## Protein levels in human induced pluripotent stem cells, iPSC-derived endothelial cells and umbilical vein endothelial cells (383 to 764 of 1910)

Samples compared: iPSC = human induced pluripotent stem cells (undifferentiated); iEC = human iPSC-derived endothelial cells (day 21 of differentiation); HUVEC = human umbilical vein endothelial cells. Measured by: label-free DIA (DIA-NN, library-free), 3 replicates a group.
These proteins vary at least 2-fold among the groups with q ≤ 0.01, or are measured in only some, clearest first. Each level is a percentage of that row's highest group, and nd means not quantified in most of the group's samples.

| Gene | Name | iPSC | iEC | HUVEC |
| --- | --- | --- | --- | --- |
| SVIL | Supervillin | 13 | 76 | 100 |
| AKAP17A | A-kinase anchor protein 17A | 100 | 16 | 12 |
| ITGAV | Integrin alpha-V | 15 | 94 | 100 |
| PTPN13 | Tyrosine-protein phosphatase non-receptor type 13 | 100 | 9 | nd |
| FLT1 | Vascular endothelial growth factor receptor 1 | 5 | 100 | 11 |
| MGLL | Monoglyceride lipase | nd | 5 | 100 |
| CCDC22 | Coiled-coil domain-containing protein 22 | 14 | 72 | 100 |
| ACTN1 | Alpha-actinin-1 | 15 | 100 | 57 |
| GRAMD1B/GRAMD1A | Protein Aster-B | 100 | 27 | 10 |
| NHERF2 | Na(+)/H(+) exchange regulatory cofactor NHE-RF2 | 10 | 23 | 100 |
| HLA-B | HLA class I histocompatibility antigen, B alpha chain | 3 | 6 | 100 |
| AGTPBP1 | Cytosolic carboxypeptidase 1 | 100 | 13 | 18 |
| TSPAN15 | Tetraspanin-15 | 6 | 100 | 18 |
| TSC22D4 | TSC22 domain family protein 4 | 6 | 53 | 100 |
| PRSS23 | Serine protease 23 | 6 | 100 | 67 |
| ZDHHC13 | Palmitoyltransferase ZDHHC13 | 16 | 17 | 100 |
| COPG1 | Coatomer subunit gamma-1 | 13 | 95 | 100 |
| KDELR2 | ER lumen protein-retaining receptor 2 | 14 | 100 | 34 |
| IRF2BP2 | Interferon regulatory factor 2-binding protein 2 | 11 | 100 | 56 |
| RETSAT | All-trans-retinol 13,14-reductase | 10 | 40 | 100 |
| NAMPT | Nicotinamide phosphoribosyltransferase | 10 | 21 | 100 |
| SMARCA5 | SWI/SNF-related matrix-associated actin-dependent regulator of chromatin subfamily A member 5 | 100 | 13 | 16 |
| BRD7 | Bromodomain-containing protein 7 | 100 | 12 | 11 |
| PSMB8 | Proteasome subunit beta type-8 | 9 | 12 | 100 |
| H6PD | GDH/6PGL endoplasmic bifunctional protein | 12 | 100 | 86 |
| FRMD4A | FERM domain-containing protein 4A | 13 | 95 | 100 |
| RRAS | Ras-related protein R-Ras | 13 | 100 | 87 |
| KDM2B | Lysine-specific demethylase 2B | 100 | 10 | 25 |
| ZNF185 | Zinc finger protein 185 | 18 | 13 | 100 |
| LLGL2 | LLGL scribble cell polarity complex component 2 | 100 | 10 | nd |
| AURKA | Aurora kinase A | 100 | 14 | 10 |
| CHURC1 | Protein Churchill | 6 | 100 | nd |
| DEK | Protein DEK | 100 | 15 | 18 |
| COLGALT1 | Procollagen galactosyltransferase 1 | 14 | 100 | 52 |
| SORT1 | Sortilin | 100 | 100 | 13 |
| GPX7 | Glutathione peroxidase 7 | 16 | 100 | 14 |
| SMC2 | Structural maintenance of chromosomes protein 2 | 100 | 7 | 10 |
| CALU | Calumenin | 16 | 100 | 49 |
| GTF2I | General transcription factor II-I | 100 | 16 | 16 |
| UTP23 | rRNA-processing protein UTP23 homolog | 100 | 22 | 8 |
| LRRC1 | Leucine-rich repeat-containing protein 1 | 100 | 10 | nd |
| EHMT1 | Histone-lysine N-methyltransferase EHMT1 | 100 | 11 | 12 |
| CENPV | Centromere protein V | 100 | 21 | 10 |
| POLD1 | DNA polymerase delta catalytic subunit | 100 | 13 | 20 |
| MRPL52 | Large ribosomal subunit protein mL52 | 7 | 12 | 100 |
| TRIM33 | E3 ubiquitin-protein ligase TRIM33 | 100 | 19 | 14 |
| MEX3A | RNA-binding protein MEX3A | 100 | 43 | 11 |
| JMJD1C | Probable JmjC domain-containing histone demethylation protein 2C | 100 | 6 | 20 |
| MMP14 | Matrix metalloproteinase-14 | 15 | 100 | 56 |
| FBLIM1 | Filamin-binding LIM protein 1 | 11 | 100 | 69 |
| SNX3 | Sorting nexin-3 | 15 | 50 | 100 |
| SUZ12 | Polycomb protein SUZ12 | 100 | 9 | 14 |
| PPP1R13L | RelA-associated inhibitor | 9 | 19 | 100 |
| RPS6KA4 | Ribosomal protein S6 kinase alpha-4 | 10 | 81 | 100 |
| NCAPD2 | Condensin complex subunit 1 | 100 | 7 | 10 |
| TRIM25 | E3 ubiquitin/ISG15 ligase TRIM25 | 14 | 16 | 100 |
| LPIN1 | Phosphatidate phosphatase LPIN1 | 8 | 22 | 100 |
| VRK1 | Serine/threonine-protein kinase VRK1 | 100 | 13 | 13 |
| APOOL | MICOS complex subunit MIC27 | 15 | 100 | 75 |
| ACSL1 | Long-chain-fatty-acid--CoA ligase 1 | 12 | 22 | 100 |
| LRP10 | Low-density lipoprotein receptor-related protein 10 | 9 | 78 | 100 |
| ASNS | Asparagine synthetase [glutamine-hydrolyzing] | 63 | 100 | 8 |
| DDX60L | Probable ATP-dependent RNA helicase DDX60-like | nd | 7 | 100 |
| OXSM | 3-oxoacyl-[acyl-carrier-protein] synthase, mitochondrial | 13 | 100 | 100 |
| PLAT | Tissue-type plasminogen activator | nd | 15 | 100 |
| SH3RF1 | E3 ubiquitin-protein ligase SH3RF1 | 11 | 100 | 59 |
| LMF1 | Lipase maturation factor 1 | 21 | 100 | 9 |
| P3H3 | Prolyl 3-hydroxylase 3 | 15 | 100 | 64 |
| GPATCH4 | G patch domain-containing protein 4 | 100 | 8 | 9 |
| RAD21 | Double-strand-break repair protein rad21 homolog | 100 | 15 | 14 |
| KLHL7 | Kelch-like protein 7 | 100 | 10 | 11 |
| MROH1 | Maestro heat-like repeat-containing protein family member 1 | 8 | 39 | 100 |
| FYN | Tyrosine-protein kinase Fyn | 8 | 63 | 100 |
| MCRS1 | Microspherule protein 1 | 100 | 7 | 7 |
| TPX2 | Targeting protein for Xklp2 | 100 | 12 | 9 |
| DPP9 | Dipeptidyl peptidase 9 | 10 | 39 | 100 |
| PRKAR1A | cAMP-dependent protein kinase type I-alpha regulatory subunit | 14 | 51 | 100 |
| NEDD4 | E3 ubiquitin-protein ligase NEDD4 | 9 | 100 | 55 |
| LRRFIP1 | Leucine-rich repeat flightless-interacting protein 1 | 12 | 44 | 100 |
| DDX60 | Probable ATP-dependent RNA helicase DDX60 | 7 | 11 | 100 |
| MYO1C | Unconventional myosin-Ic | 15 | 93 | 100 |
| PIEZO1 | Piezo-type mechanosensitive ion channel component 1 | 11 | 87 | 100 |
| MYL6 | Myosin light polypeptide 6 | 13 | 100 | 75 |
| SH3KBP1 | SH3 domain-containing kinase-binding protein 1 | 6 | 51 | 100 |
| NAGK | N-acetyl-D-glucosamine kinase | 12 | 64 | 100 |
| MICOS13 | MICOS complex subunit MIC13 | 14 | 86 | 100 |
| MAPK3 | Mitogen-activated protein kinase 3 | 11 | 32 | 100 |
| TACC1 | Transforming acidic coiled-coil-containing protein 1 | 11 | 64 | 100 |
| KANK2 | KN motif and ankyrin repeat domain-containing protein 2 | 13 | 100 | 28 |
| NASP | Nuclear autoantigenic sperm protein | 100 | 16 | 23 |
| CMSS1 | Protein CMSS1 | 100 | 14 | 11 |
| MUTYH | Adenine DNA glycosylase | 100 | 10 | nd |
| MTF2 | Metal-response element-binding transcription factor 2 | 100 | 10 | nd |
| NRCAM | Neuronal cell adhesion molecule | 9 | 7 | 100 |
| FCHO2 | F-BAR domain only protein 2 | 13 | 54 | 100 |
| SAP30 | Histone deacetylase complex subunit SAP30 | 100 | 14 | 21 |
| HK2 | Hexokinase-2 | 100 | 26 | 14 |
| FGD5 | FYVE, RhoGEF and PH domain-containing protein 5 | 8 | 33 | 100 |
| ARPC3 | Actin-related protein 2/3 complex subunit 3 | 11 | 41 | 100 |
| SIPA1 | Signal-induced proliferation-associated protein 1 | 11 | 74 | 100 |
| APOL2 | Apolipoprotein L2 | 10 | 27 | 100 |
| SAMHD1 | Deoxynucleoside triphosphate triphosphohydrolase SAMHD1 | 12 | 7 | 100 |
| CASP8AP2 | CASP8-associated protein 2 | 15 | 82 | 100 |
| SREBF2 | Sterol regulatory element-binding protein 2 | 100 | 6 | nd |
| TAP1 | Antigen peptide transporter 1 | 13 | 23 | 100 |
| SEMA6B | Semaphorin-6B | 9 | 93 | 100 |
| PPHLN1 | Periphilin-1 | 100 | 17 | 7 |
| CTCF | Transcriptional repressor CTCF | 100 | 9 | 9 |
| TES | Testin | 9 | 100 | 38 |
| EEA1 | Early endosome antigen 1 | 14 | 60 | 100 |
| ZMYM3 | Zinc finger MYM-type protein 3 | 100 | 12 | nd |
| LIG1 | DNA ligase 1 | 100 | 12 | 15 |
| SNTB2 | Beta-2-syntrophin | 16 | 42 | 100 |
| GPR143 | G-protein coupled receptor 143 | 100 | 6 | nd |
| FGF2 | Fibroblast growth factor 2 | 100 | 28 | 9 |
| CYB5R1 | NADH-cytochrome b5 reductase 1 | 12 | 100 | 37 |
| CPEB4/CPEB2 | Cytoplasmic polyadenylation element-binding protein 4 | 11 | 100 | 53 |
| SMARCA2/SMARCA4 | SWI/SNF-related matrix-associated actin-dependent regulator of chromatin subfamily A member 2 | 100 | 22 | 15 |
| RFC4 | Replication factor C subunit 4 | 100 | 15 | 15 |
| CAMK2D | Calcium/calmodulin-dependent protein kinase type II subunit delta | 14 | 96 | 100 |
| ATP1A3 | Sodium/potassium-transporting ATPase subunit alpha-3 | 11 | 100 | nd |
| PINX1 | PIN2/TERF1-interacting telomerase inhibitor 1 | 100 | 7 | 11 |
| BAZ1B | Tyrosine-protein kinase BAZ1B | 100 | 18 | 13 |
| B4GALT1 | Beta-1,4-galactosyltransferase 1 | 14 | 100 | 72 |
| HELZ2 | 3'-5' exoribonuclease HELZ2 | 8 | 8 | 100 |
| PON2 | Serum paraoxonase/arylesterase 2 | 16 | 90 | 100 |
| PRKAA1 | 5'-AMP-activated protein kinase catalytic subunit alpha-1 | 13 | 100 | 86 |
| SPRYD7 | SPRY domain-containing protein 7 | 10 | 100 | 72 |
| RFC2 | Replication factor C subunit 2 | 100 | 13 | 13 |
| IGF2BP1 | Insulin-like growth factor 2 mRNA-binding protein 1 | 100 | 68 | 18 |
| RNF166 | E3 ubiquitin-protein ligase RNF166 | 10 | 16 | 100 |
| MAN2B2 | Epididymis-specific alpha-mannosidase | 6 | 100 | 49 |
| INF2 | Inverted formin-2 | 16 | 79 | 100 |
| RGL2 | Ral guanine nucleotide dissociation stimulator-like 2 | 9 | 72 | 100 |
| TOR4A | Torsin-4A | 9 | 50 | 100 |
| CHCHD2 | Coiled-coil-helix-coiled-coil-helix domain-containing protein 2 | 7 | 12 | 100 |
| CD9 | CD9 antigen | 7 | 7 | 100 |
| SH3GLB1 | Endophilin-B1 | 15 | 78 | 100 |
| CHD3/CHD4 | Chromodomain-helicase-DNA-binding protein 3 | 100 | 18 | 15 |
| FADS1 | Acyl-CoA (8-3)-desaturase | 100 | 36 | 12 |
| SLC12A4 | Solute carrier family 12 member 4 | 15 | 100 | 57 |
| MYL12B/MYL12A | Myosin regulatory light chain 12B | 16 | 82 | 100 |
| SRBD1 | S1 RNA-binding domain-containing protein 1 | 100 | 13 | 14 |
| RANBP6 | Ran-binding protein 6 | 15 | 77 | 100 |
| MOB3A | MOB kinase activator 3A | 12 | 90 | 100 |
| CPNE2 | Copine-2 | 13 | 56 | 100 |
| TP53I3 | Quinone oxidoreductase PIG3 | 13 | 37 | 100 |
| SMC3 | Structural maintenance of chromosomes protein 3 | 100 | 18 | 16 |
| DPF2 | Zinc finger protein ubi-d4 | 100 | 23 | 14 |
| GULP1 | PTB domain-containing engulfment adapter protein 1 | 100 | 46 | 12 |
| LOXL2 | Lysyl oxidase homolog 2 | 16 | 97 | 100 |
| SIX4 | Homeobox protein SIX4 | 100 | 7 | nd |
| PHF3 | PHD finger protein 3 | 100 | 13 | 12 |
| EZH2 | Histone-lysine N-methyltransferase EZH2 | 100 | 10 | nd |
| BCAR1 | Breast cancer anti-estrogen resistance protein 1 | 13 | 51 | 100 |
| VAT1 | Synaptic vesicle membrane protein VAT-1 homolog | 16 | 54 | 100 |
| STAT6 | Signal transducer and activator of transcription 6 | 10 | 44 | 100 |
| ABCA1 | Phospholipid-transporting ATPase ABCA1 | 16 | 100 | 12 |
| UTP18 | U3 small nucleolar RNA-associated protein 18 homolog | 100 | 17 | 13 |
| EXOSC9 | Exosome complex component RRP45 | 100 | 24 | 14 |
| SMC1A | Structural maintenance of chromosomes protein 1A | 100 | 15 | 17 |
| SEC22B | Vesicle-trafficking protein SEC22b | 16 | 100 | 64 |
| LASP1 | LIM and SH3 domain protein 1 | 11 | 100 | 82 |
| RAPH1 | Ras-associated and pleckstrin homology domains-containing protein 1 | 15 | 90 | 100 |
| ITGA6 | Integrin alpha-6 | 66 | 12 | 100 |
| AKAP12 | A-kinase anchor protein 12 | 8 | 18 | 100 |
| MAVS | Mitochondrial antiviral-signaling protein | 14 | 49 | 100 |
| CAPNS1 | Calpain small subunit 1 | 10 | 55 | 100 |
| BRWD1 | Bromodomain and WD repeat-containing protein 1 | 100 | 10 | 8 |
| STOML1 | Stomatin-like protein 1 | 10 | 100 | 45 |
| FBXO2 | F-box only protein 2 | 100 | 8 | nd |
| FAM107B | Protein FAM107B | 12 | 19 | 100 |
| NIPBL | Nipped-B-like protein | 100 | 16 | 13 |
| GTF3C1 | General transcription factor 3C polypeptide 1 | 100 | 16 | 17 |
| EXOSC5 | Exosome complex component RRP46 | 100 | 24 | 15 |
| GOSR2 | Golgi SNAP receptor complex member 2 | 15 | 53 | 100 |
| LDLR | Low-density lipoprotein receptor | 10 | 100 | 19 |
| YIF1A | Protein YIF1A | 17 | 100 | 76 |
| UAP1L1 | UDP-N-acetylhexosamine pyrophosphorylase-like protein 1 | 9 | 16 | 100 |
| RAB31 | Ras-related protein Rab-31 | 15 | 100 | 46 |
| DDX47 | Probable ATP-dependent RNA helicase DDX47 | 100 | 17 | 16 |
| REXO4 | RNA exonuclease 4 | 100 | 22 | 6 |
| PPAN | Suppressor of SWI4 1 homolog | 100 | 18 | 12 |
| NECAP2 | Adaptin ear-binding coat-associated protein 2 | 17 | 94 | 100 |
| TOM1L2 | TOM1-like protein 2 | 15 | 70 | 100 |
| SMARCC2/SMARCC1 | SWI/SNF complex subunit SMARCC2 | 100 | 22 | 17 |
| NES | Nestin | 11 | 93 | 100 |
| MBTD1 | MBT domain-containing protein 1 | 100 | 10 | nd |
| CSGALNACT2 | Chondroitin sulfate N-acetylgalactosaminyltransferase 2 | 11 | 100 | 54 |
| SLC25A30 | Kidney mitochondrial carrier protein 1 | 8 | 77 | 100 |
| MEAF6 | Chromatin modification-related protein MEAF6 | 100 | 9 | nd |
| NPEPL1 | Probable aminopeptidase NPEPL1 | 16 | 72 | 100 |
| NCAPG | Condensin complex subunit 3 | 100 | 11 | 15 |
| RRP1B | Ribosomal RNA processing protein 1 homolog B | 100 | 22 | 14 |
| ZC3H18 | Zinc finger CCCH domain-containing protein 18 | 100 | 11 | 15 |
| PTCD1 | Pentatricopeptide repeat-containing protein 1, mitochondrial | 100 | 21 | 7 |
| DHX33 | ATP-dependent RNA helicase DHX33 | 100 | 16 | 14 |
| RBM24/RBM38 | RNA-binding protein 24 | 61 | 100 | 11 |
| ZNF326 | DBIRD complex subunit ZNF326 | 100 | 13 | 11 |
| SEC23A | Protein transport protein Sec23A | 16 | 100 | 84 |
| THOC7 | THO complex subunit 7 | 100 | 16 | 12 |
| TCF20 | Transcription factor 20 | 100 | 15 | 13 |
| PTK7 | Inactive tyrosine-protein kinase 7 | 100 | 68 | 11 |
| THOC2 | THO complex subunit 2 | 100 | 23 | 14 |
| PARP2 | Poly [ADP-ribose] polymerase 2 | 100 | 14 | 21 |
| UGP2 | UTP--glucose-1-phosphate uridylyltransferase | 100 | 22 | 13 |
| SH3BGRL2 | SH3 domain-binding glutamic acid-rich-like protein 2 | 51 | 15 | 100 |
| SMARCD2 | SWI/SNF-related matrix-associated actin-dependent regulator of chromatin subfamily D member 2 | 100 | 17 | 10 |
| HEATR1 | HEAT repeat-containing protein 1 | 100 | 20 | 16 |
| PMS1 | PMS1 protein homolog 1 | 100 | 12 | 15 |
| SUPT16H | FACT complex subunit SPT16 | 100 | 23 | 17 |
| SCARF1 | Scavenger receptor class F member 1 | 100 | 9 | 27 |
| ALDH6A1 | Methylmalonate-semialdehyde/malonate-semialdehyde dehydrogenase [acylating], mitochondrial | 100 | 38 | 11 |
| MAPRE3 | Microtubule-associated protein RP/EB family member 3 | 10 | 100 | 40 |
| ANXA6 | Annexin A6 | 9 | 75 | 100 |
| LPP | Lipoma-preferred partner | 14 | 100 | 61 |
| NVL | Nuclear valosin-containing protein-like | 100 | 21 | 14 |
| TRIM21 | E3 ubiquitin-protein ligase TRIM21 | 9 | 16 | 100 |
| CARD6 | Caspase recruitment domain-containing protein 6 | nd | 13 | 100 |
| CWC22 | Pre-mRNA-splicing factor CWC22 homolog | 100 | 22 | 18 |
| TAPBP | Tapasin | 14 | 22 | 100 |
| CASP7 | Caspase-7 | 8 | 21 | 100 |
| DYNC1LI2 | Cytoplasmic dynein 1 light intermediate chain 2 | 15 | 78 | 100 |
| DGKA | Diacylglycerol kinase alpha | 15 | 72 | 100 |
| KLHL4 | Kelch-like protein 4 | 13 | 70 | 100 |
| CHAMP1 | Chromosome alignment-maintaining phosphoprotein 1 | 100 | 22 | 13 |
| SORBS2 | Sorbin and SH3 domain-containing protein 2 | 7 | 100 | 22 |
| NLGN4X | Neuroligin-4, X-linked | 100 | 9 | nd |
| P3H4 | Endoplasmic reticulum protein SC65 | 18 | 100 | 70 |
| CAPG | Macrophage-capping protein | 8 | 27 | 100 |
| MYH10 | Myosin-10 | 84 | 100 | 16 |
| HMGCS1 | Hydroxymethylglutaryl-CoA synthase, cytoplasmic | 100 | 37 | 12 |
| MYO5C/MYO5A | Unconventional myosin-Vc | 16 | 35 | 100 |
| PCNA | Proliferating cell nuclear antigen | 100 | 17 | 36 |
| TRIO | Triple functional domain protein | 15 | 78 | 100 |
| ETHE1 | Persulfide dioxygenase ETHE1, mitochondrial | 18 | 85 | 100 |
| EML3 | Echinoderm microtubule-associated protein-like 3 | 15 | 82 | 100 |
| PRIM1 | DNA primase small subunit | 100 | nd | 17 |
| RACGAP1 | Rac GTPase-activating protein 1 | 100 | 14 | 14 |
| DDX10 | Probable ATP-dependent RNA helicase DDX10 | 100 | 16 | 16 |
| H4C1 | Histone H4 | 100 | 17 | 15 |
| TCF7L2 | Transcription factor 7-like 2 | 100 | 12 | nd |
| GSTK1 | Glutathione S-transferase kappa 1 | 16 | 97 | 100 |
| ITGB1 | Integrin beta-1 | 18 | 82 | 100 |
| UVRAG | UV radiation resistance-associated gene protein | 13 | 46 | 100 |
| TAP2 | Antigen peptide transporter 2 | 13 | 22 | 100 |
| GSTT2/GSTT2B | Glutathione S-transferase theta-2 | 7 | nd | 100 |
| PIAS2 | E3 SUMO-protein ligase PIAS2 | 100 | 12 | nd |
| DUT | Deoxyuridine 5'-triphosphate nucleotidohydrolase, mitochondrial | 100 | 14 | 18 |
| PACS1 | Phosphofurin acidic cluster sorting protein 1 | 12 | 100 | 51 |
| STIM1 | Stromal interaction molecule 1 | 15 | 65 | 100 |
| SLC5A6 | Sodium-dependent multivitamin transporter | 100 | 12 | nd |
| SLTM | SAFB-like transcription modulator | 100 | 22 | 16 |
| ZDHHC5 | Palmitoyltransferase ZDHHC5 | 12 | 45 | 100 |
| TMX3 | Protein disulfide-isomerase TMX3 | 17 | 100 | 69 |
| ATL3 | Atlastin-3 | 18 | 93 | 100 |
| PARD3 | Partitioning defective 3 homolog | 100 | 9 | 16 |
| MYO1B | Unconventional myosin-Ib | 100 | 68 | 17 |
| NNT | NAD(P) transhydrogenase, mitochondrial | 18 | 80 | 100 |
| HMOX1 | Heme oxygenase 1 | 32 | 9 | 100 |
| FITM2 | Acyl-coenzyme A diphosphatase FITM2 | 14 | 100 | 86 |
| GSN | Gelsolin | 11 | 77 | 100 |
| SUPT4H1 | Transcription elongation factor SPT4 | 100 | 22 | 13 |
| SLC38A10 | Solute carrier family 38 member 10 | 15 | 100 | 58 |
| RBMX2 | RNA-binding motif protein, X-linked 2 | 100 | 19 | 11 |
| HMGB2 | High mobility group protein B2 | 100 | 15 | 33 |
| CKAP2 | Cytoskeleton-associated protein 2 | 100 | 12 | nd |
| VPS72 | Vacuolar protein sorting-associated protein 72 homolog | 100 | 11 | nd |
| ZNF189 | Zinc finger protein 189 | 100 | 9 | nd |
| S100A16 | Protein S100-A16 | 13 | 92 | 100 |
| DDX54 | ATP-dependent RNA helicase DDX54 | 100 | 18 | 12 |
| CTSA | Lysosomal protective protein | 17 | 42 | 100 |
| CAT | Catalase | 14 | 55 | 100 |
| EPHA2 | Ephrin type-A receptor 2 | 14 | 82 | 100 |
| YTHDC1 | YTH domain-containing protein 1 | 100 | 22 | 14 |
| CARD8 | Caspase recruitment domain-containing protein 8 | 9 | 22 | 100 |
| MSMO1 | Methylsterol monooxygenase 1 | 100 | 52 | 16 |
| ABLIM3 | Actin-binding LIM protein 3 | nd | 13 | 100 |
| ARL6IP5 | PRA1 family protein 3 | 17 | 100 | 89 |
| FADS2 | Acyl-CoA 6-desaturase | 100 | 31 | 13 |
| SLC25A20 | Mitochondrial carnitine/acylcarnitine carrier protein | 17 | 100 | 68 |
| HLA-E | HLA class I histocompatibility antigen, alpha chain E | 11 | 28 | 100 |
| RFC5 | Replication factor C subunit 5 | 100 | 17 | 19 |
| SEC31A | Protein transport protein Sec31A | 18 | 100 | 91 |
| GLA | Alpha-galactosidase A | 100 | 13 | 11 |
| RFC1 | Replication factor C subunit 1 | 100 | 16 | 14 |
| CLGN | Calmegin | 100 | 10 | nd |
| ZMYM4 | Zinc finger MYM-type protein 4 | 100 | 16 | 16 |
| OVCA2 | Esterase OVCA2 | 17 | 89 | 100 |
| SIL1 | Nucleotide exchange factor SIL1 | 16 | 100 | 61 |
| SMAD1 | Mothers against decapentaplegic homolog 1 | 14 | 10 | 100 |
| MAD2L1 | Mitotic spindle assembly checkpoint protein MAD2A | 100 | 14 | 14 |
| CLIP1 | CAP-Gly domain-containing linker protein 1 | 16 | 86 | 100 |
| TMEM87B | Transmembrane protein 87B | 10 | 100 | 90 |
| ZNF689 | Zinc finger protein 689 | 100 | 10 | nd |
| CDV3 | Protein CDV3 homolog | 10 | 34 | 100 |
| LIN7A/LIN7C | Protein lin-7 homolog A | 100 | 15 | 14 |
| CMPK1 | UMP-CMP kinase | 14 | 81 | 100 |
| PTPRS | Receptor-type tyrosine-protein phosphatase S | 100 | 12 | nd |
| DDX50 | ATP-dependent RNA helicase DDX50 | 100 | 31 | 18 |
| UBE2J1 | Ubiquitin-conjugating enzyme E2 J1 | 16 | 62 | 100 |
| CAP2 | Adenylyl cyclase-associated protein 2 | 11 | 100 | nd |
| HDAC2 | Histone deacetylase 2 | 100 | 19 | 19 |
| RAB5C | Ras-related protein Rab-5C | 20 | 81 | 100 |
| POLR2L | DNA-directed RNA polymerases I, II, and III subunit RPABC5 | 100 | 9 | 15 |
| SAFB | Scaffold attachment factor B1 | 100 | 19 | 15 |
| BIN3 | Bridging integrator 3 | 18 | 55 | 100 |
| PHLDB1 | Pleckstrin homology-like domain family B member 1 | 15 | 72 | 100 |
| RRP12 | RRP12-like protein | 100 | 24 | 15 |
| ESF1 | ESF1 homolog | 100 | 18 | 21 |
| RMI2 | RecQ-mediated genome instability protein 2 | 100 | nd | 13 |
| MYDGF | Myeloid-derived growth factor | 22 | 100 | 92 |
| DOCK4 | Dedicator of cytokinesis protein 4 | 16 | 37 | 100 |
| SEC24D | Protein transport protein Sec24D | 16 | 100 | 77 |
| CGNL1 | Cingulin-like protein 1 | 100 | 27 | 17 |
| GCSH | Glycine cleavage system H protein, mitochondrial | 100 | 16 | 16 |
| MAP1A | Microtubule-associated protein 1A | 9 | 100 | 55 |
| COL1A2 | Collagen alpha-2(I) chain | 13 | 100 | nd |
| P3H1 | Prolyl 3-hydroxylase 1 | 19 | 100 | 62 |
| PLEKHO2 | Pleckstrin homology domain-containing family O member 2 | 10 | 56 | 100 |
| PDIA5 | Protein disulfide-isomerase A5 | 20 | 100 | 97 |
| SYNE2 | Nesprin-2 | 100 | 17 | 23 |
| NCAPD3 | Condensin-2 complex subunit D3 | 100 | 13 | 33 |
| KDM5B | Lysine-specific demethylase 5B | 100 | 14 | 12 |
| UACA | Uveal autoantigen with coiled-coil domains and ankyrin repeats | 17 | 100 | 41 |
| RPS19BP1 | Active regulator of SIRT1 | 100 | 14 | 16 |
| OPHN1 | Oligophrenin-1 | 12 | 100 | nd |
| MYL9 | Myosin regulatory light polypeptide 9 | 10 | 100 | 11 |
| GIMAP8 | GTPase IMAP family member 8 | 8 | 100 | 60 |
| WDR43 | WD repeat-containing protein 43 | 100 | 17 | 19 |
| HECW2 | E3 ubiquitin-protein ligase HECW2 | 10 | 31 | 100 |
| RAB27A | Ras-related protein Rab-27A | 12 | 62 | 100 |
| SIAE | Sialate O-acetylesterase | 13 | 94 | 100 |
| GSDME | Gasdermin-E | 15 | 93 | 100 |
| CYB5R3 | NADH-cytochrome b5 reductase 3 | 20 | 100 | 64 |
| KANK3 | KN motif and ankyrin repeat domain-containing protein 3 | nd | 11 | 100 |
| SGPL1 | Sphingosine-1-phosphate lyase 1 | 86 | 100 | 16 |
| ORC4 | Origin recognition complex subunit 4 | 100 | 18 | 19 |
| TXNRD2 | Thioredoxin reductase 2, mitochondrial | 10 | 34 | 100 |
| RUFY2 | RUN and FYVE domain-containing protein 2 | 18 | 100 | 95 |
| PML | Protein PML | 12 | 36 | 100 |
| TOP1 | DNA topoisomerase 1 | 100 | 25 | 14 |
| MORC2 | ATPase MORC2 | 100 | 20 | 16 |
| TBC1D8B | TBC1 domain family member 8B | 10 | 100 | nd |
| DECR1 | 2,4-dienoyl-CoA reductase [(3E)-enoyl-CoA-producing], mitochondrial | 20 | 91 | 100 |
| BMS1 | Ribosome biogenesis protein BMS1 homolog | 100 | 19 | 15 |
| NOL11 | Nucleolar protein 11 | 100 | 21 | 18 |
| SCD | Stearoyl-CoA desaturase | 100 | 32 | 14 |
| RPS27L | Ribosomal protein eS27-like | 21 | 100 | 98 |
| TWF1 | Twinfilin-1 | 18 | 97 | 100 |
| OAS3 | 2'-5'-oligoadenylate synthase 3 | nd | 11 | 100 |
| ARPC1B | Actin-related protein 2/3 complex subunit 1B | 19 | 82 | 100 |
| RALB | Ras-related protein Ral-B | 13 | 100 | 62 |
| NOC2L | Nucleolar complex protein 2 homolog | 100 | 19 | 16 |
| POLD3 | DNA polymerase delta subunit 3 | 100 | 17 | 33 |
| FCF1 | rRNA-processing protein FCF1 homolog | 100 | 15 | 24 |
| SLC35C1 | GDP-fucose transporter 1 | 15 | 100 | 77 |
| CHD4 | Chromodomain-helicase-DNA-binding protein 4 | 100 | 24 | 18 |
| EP400 | E1A-binding protein p400 | 100 | 16 | 17 |
| GNL3L | Guanine nucleotide-binding protein-like 3-like protein | 100 | 28 | 20 |
| COPS7A | COP9 signalosome complex subunit 7a | 17 | 62 | 100 |
| IDH3G | Isocitrate dehydrogenase [NAD] subunit gamma, mitochondrial | 20 | 76 | 100 |
| COMMD2 | COMM domain-containing protein 2 | 16 | 100 | 91 |
| PALS2 | Protein PALS2 | 100 | 17 | 22 |
| AP1M1 | AP-1 complex subunit mu-1 | 23 | 100 | 81 |
| HDAC7 | Histone deacetylase 7 | 14 | 84 | 100 |
| FABP4 | Fatty acid-binding protein, adipocyte | nd | 100 | 12 |
| NOL10 | Nucleolar protein 10 | 100 | 21 | 17 |
| GNA11 | Guanine nucleotide-binding protein subunit alpha-11 | 19 | 78 | 100 |
| SP100 | Nuclear autoantigen Sp-100 | nd | 27 | 100 |
| AAAS | Aladin | 100 | 23 | 19 |
| FHL3 | Four and a half LIM domains protein 3 | 13 | 100 | 43 |
| GPD1L | Glycerol-3-phosphate dehydrogenase 1-like protein | 14 | 38 | 100 |
| RNH1 | Ribonuclease inhibitor | 12 | 76 | 100 |
| NANS | N-acetylneuraminate-9-phosphate synthase | 19 | 74 | 100 |
| FCHSD1 | F-BAR and double SH3 domains protein 1 | 16 | 100 | 99 |
| AK4 | Adenylate kinase 4, mitochondrial | 100 | 12 | 13 |
| P4HA1 | Prolyl 4-hydroxylase subunit alpha-1 | 16 | 100 | 32 |
| LPGAT1 | Acyl-CoA:lysophosphatidylglycerol acyltransferase 1 | 14 | 100 | 54 |
| MARVELD1 | MARVEL domain-containing protein 1 | 10 | 82 | 100 |
| SOAT1 | Sterol O-acyltransferase 1 | 13 | 100 | 76 |
| LIG4 | DNA ligase 4 | 10 | 97 | 100 |